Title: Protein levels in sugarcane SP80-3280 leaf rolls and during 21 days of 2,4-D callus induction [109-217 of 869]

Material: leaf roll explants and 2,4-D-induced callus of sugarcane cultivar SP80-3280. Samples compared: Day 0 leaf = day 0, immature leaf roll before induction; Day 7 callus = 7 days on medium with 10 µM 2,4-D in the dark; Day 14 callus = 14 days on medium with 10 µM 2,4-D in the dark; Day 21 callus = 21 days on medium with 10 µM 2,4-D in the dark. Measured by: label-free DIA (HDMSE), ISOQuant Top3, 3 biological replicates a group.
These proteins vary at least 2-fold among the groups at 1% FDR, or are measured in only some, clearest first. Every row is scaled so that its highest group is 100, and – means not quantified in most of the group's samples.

Gene or accession	Protein name	Day 0 leaf	Day 7 callus	Day 14 callus	Day 21 callus
Sspon.02G0012330-1P	fasciclin-like arabinogalactan protein 1	100	10	–	–
Sspon.03G0001990-2D	stearoyl-[acyl-carrier-protein] 9-desaturase 1, chloroplastic	10	57	100	70
Sspon.05G0000400-1A	oxalate--CoA ligase	11	100	94	64
Sspon.04G0005100-1A	heat shock 70 kDa protein 17	100	32	27	12
Sspon.07G0006270-3C	heat shock 70 kDa protein	100	18	20	28
Sspon.01G0004910-2D	Ras-related protein Rab11D	100	27	10	13
Sspon.07G0004680-2C	probable indole-3-acetic acid-amido synthetase GH3.4	–	11	45	100
Sspon.08G0015940-3D	GDP-mannose 4,6 dehydratase 1-like	13	25	82	100
Sspon.04G0019650-1A	3-isopropylmalate dehydratase large subunit, chloroplastic	100	63	44	6
Sspon.05G0019670-1P	Pyruvate kinase 1, cytosolic	19	80	100	89
Sspon.07G0028890-1B	stem-specific protein TSJT1-like	17	100	24	16
Sspon.01G0033960-1A	Cysteine proteinase inhibitor 8	13	60	88	100
Sspon.04G0013260-1A	plasma membrane-associated cation-binding protein 1	100	19	12	–
Sspon.08G0016040-2B	enolase 1	19	82	100	69
Sspon.03G0011640-1A	probable inactive receptor kinase At2g26730	100	31	12	–
Sspon.06G0010980-1A	caffeic acid 3-O-methyltransferase	100	42	16	13
Sspon.08G0011450-2B	polyadenylate-binding protein 2	12	52	59	100
Sspon.02G0005260-1A	elongation factor 1-alpha	18	31	28	100
Sspon.01G0052330-1P	pyruvate decarboxylase 2	18	86	94	100
Sspon.01G0012260-1A	EF hand family protein	13	46	61	100
Sspon.06G0006110-1A	HMG-Y-related protein A	17	12	53	100
Sspon.07G0004610-2B	sulfite reductase [ferredoxin], chloroplastic	16	63	100	58
Sspon.07G0012270-4D	Fasciclin-like arabinogalactan protein 2	100	30	20	16
Sspon.08G0014550-3D	GDSL esterase/lipase At5g45910-like	100	18	10	27
Sspon.05G0000690-1A	stem-specific protein TSJT1	9	50	58	100
Sspon.08G0001950-1A	Delta-aminolevulinic acid dehydratase, chloroplastic	14	21	64	100
Sspon.02G0044310-2C	purple acid phosphatase 2-like	10	53	21	100
Sspon.03G0010240-1A	GTP-binding nuclear protein Ran-2	56	100	49	12
Sspon.03G0020260-1A	Protein SUPPRESSOR OF K(+) TRANSPORT GROWTH DEFECT 1	13	59	73	100
Sspon.01G0014170-2D	expansin-B4	13	62	62	100
Sspon.04G0020720-2B	lysine-specific demethylase JMJ25-like	13	48	70	100
Sspon.01G0052990-1P	villin-2	100	75	28	15
Sspon.01G0009760-4D	Nascent polypeptide-associated complex alpha subunit-like protein	61	100	35	16
Sspon.07G0029200-2C	fatty acid amide hydrolase	100	17	13	25
Sspon.07G0028840-1B	phospholipid transfer protein 1	94	100	16	16
Sspon.01G0040550-2C	probable indole-3-acetic acid-amido synthetase GH3.8	17	89	98	100
Sspon.06G0023250-1B	polyphenol oxidase I, chloroplastic-like	100	60	36	15
Sspon.04G0008050-1A	phenylalanine ammonia-lyase	100	39	26	16
Sspon.07G0018610-1A	glycine dehydrogenase (decarboxylating), mitochondrial-like	100	47	34	13
Sspon.06G0012140-2D	UDP-glucose:2-hydroxyflavanone C-glucosyltransferase	100	31	8	–
Sspon.01G0061350-1P	Endoglucanase 10	100	27	13	–
Sspon.01G0020780-1A	cinnamoyl-CoA reductase 1-like	–	12	71	100
Sspon.01G0006840-2B	dynamin-related protein 4C	33	10	11	100
Sspon.04G0010730-3C	pectinesterase inhibitor 8	11	88	100	52
Sspon.08G0026320-1C	GTP-binding nuclear protein Ran-3	10	90	44	100
Sspon.04G0004650-2B	enhancer of mRNA-decapping protein 4	17	42	68	100
Sspon.02G0004530-1A	succinate--CoA ligase	20	100	95	64
Sspon.04G0021450-2P	inactive leucine-rich repeat receptor-like serine/threonine-protein kinase At1g60630	70	20	45	100
Sspon.07G0015180-1A	Glutathione S-transferase DHAR2	100	31	23	19
Sspon.02G0032530-3D		100	43	28	20
Sspon.03G0038820-1C	villin-2	100	42	27	20
Sspon.05G0003520-1A	glycine-rich protein 2-like	16	74	100	98
Sspon.01G0040510-1P	protein SPIRAL1-like 1	100	24	28	11
Sspon.04G0001360-1A	pyrophosphate-energized vacuolar membrane proton pump-like	15	62	79	100
Sspon.07G0008260-1A	pyruvate orthophosphate dikinase	–	15	54	100
Sspon.01G0009830-2B	superoxide dismutase	100	47	14	–
Sspon.07G0034060-2D	Crystal structure of the Sorghum bicolor dhurrinase 1	100	76	31	8
Sspon.03G0011410-1A	peroxiredoxin-2C	100	36	25	11
Sspon.04G0017580-1A	thiosulfate/3-mercaptopyruvate sulfurtransferase 1, mitochondrial	14	62	100	60
Sspon.02G0013720-1A	phospholipid:diacylglycerol acyltransferase 1	100	30	19	16
Sspon.06G0000650-1P	histone H2B.3	22	20	24	100
Sspon.08G0003020-1A	oxygen-evolving enhancer protein 1, chloroplastic	100	21	16	–
Sspon.05G0015190-3C	arginase 1, mitochondrial	13	15	3	100
Sspon.07G0034200-1C	glucuronoxylan 4-O-methyltransferase 1	100	14	14	–
Sspon.01G0021730-2B	heat shock 70 kDa protein, mitochondrial-like	100	37	21	31
Sspon.07G0006510-4D	Aldo-keto reductase family 4 member C9	100	38	25	16
Sspon.06G0015690-1A	Protein WVD2-like 4	100	23	16	–
Sspon.07G0037760-1D	Argininosuccinate synthase, chloroplastic	15	46	29	100
Sspon.02G0018050-3D	dolichyl-diphosphooligosaccharide--protein glycosyltransferase 48 kDa subunit	100	95	56	18
Sspon.01G0020210-2B	Alpha-galactosidase precursor	19	93	96	100
Sspon.04G0017720-3P	early nodulin-like protein 2	100	14	–	–
Sspon.04G0010070-4D	gibberellin receptor GID1L2	12	46	54	100
Sspon.02G0035090-1P	chlorophyll a-b binding protein CP29.1, chloroplastic-like	100	20	14	–
Sspon.06G0019170-1A	sm-like protein LSM2	100	42	22	11
Sspon.07G0007050-4D	actin-1	17	84	100	86
Sspon.03G0020730-3D	probable histone H2B.1	20	100	29	72
Sspon.06G0009750-2B	polyphenol oxidase I, chloroplastic-like	100	37	17	22
Sspon.07G0014120-1A	Long chain acyl-CoA synthetase 1	100	24	19	15
Sspon.01G0031250-2B	chalcone--flavonone isomerase	100	17	12	–
Sspon.06G0000920-1A	tricin synthase 1	100	20	18	–
Sspon.02G0042610-1P	oxygen-evolving enhancer protein 2, chloroplastic	100	18	14	–
Sspon.05G0009630-2B	MLP-like protein 423	100	92	42	10
Sspon.07G0016920-1A	peroxidase 4	–	19	27	100
Sspon.08G0024680-1P	chitinase	–	22	55	100
Sspon.01G0033440-1A	Outer envelope pore protein 24, chloroplastic-like	100	64	34	17
Sspon.06G0007940-1A	transmembrane 9 superfamily member 9	100	37	26	12
Sspon.01G0027940-1A	serine hydroxymethyltransferase, mitochondrial	100	38	28	16
Sspon.03G0024960-1A	Plasma membrane-associated cation-binding protein 1	100	40	21	17
Sspon.01G0052030-1P	cysteine-rich repeat secretory protein 55	16	85	45	100
Sspon.06G0009750-3C	polyphenol oxidase I, chloroplastic-like	100	35	22	29
Sspon.03G0019480-1A	Bowman-Birk type wound-induced proteinase inhibitor WIP1 precursor	9	100	55	54
Sspon.07G0002170-3C	Fasciclin-like arabinogalactan protein 13	100	14	15	47
Sspon.04G0030660-1P	3-ketoacyl-CoA thiolase 2, peroxisomal-like	20	100	95	98
Sspon.04G0008070-3C	Phenylalanine/tyrosine ammonia-lyase	100	31	22	16
Sspon.02G0011520-1A	heat shock 70 kDa protein, mitochondrial-like	25	100	72	83
Sspon.01G0009840-1A	nucleolar protein NOP56-like protein	19	49	57	100
Sspon.07G0002040-2B	chlorophyll a-b binding protein M9, chloroplastic	100	9	13	11
Sspon.06G0007920-2C	proteoglycan 4-like	100	23	13	–
Sspon.03G0006020-1A	aspartate aminotransferase, cytoplasmic	25	79	100	89
Sspon.05G0016310-1P	xylanase inhibitor protein 1-like	–	30	76	100
Sspon.04G0014500-1A	aspartate aminotransferase	15	67	100	88
Sspon.04G0035120-1D	probable voltage-gated potassium channel subunit beta	100	46	33	18
Sspon.06G0002400-3D	auxin-induced in root cultures protein 12-like	100	37	24	34
Sspon.01G0009220-3P	peroxidase 70	17	39	42	100
Sspon.08G0022550-1B	probable cinnamyl alcohol dehydrogenase 1	18	93	100	66
Sspon.04G0020320-1A	UTP--glucose-1-phosphate uridylyltransferase-like	100	29	21	18
Sspon.03G0031200-1B	trehalose-6-phosphate synthase15	25	100	95	94
Sspon.05G0006180-1A	eukaryotic translation initiation factor-like	19	96	97	100
Sspon.06G0010700-1A	acyl-CoA-binding protein	100	56	47	9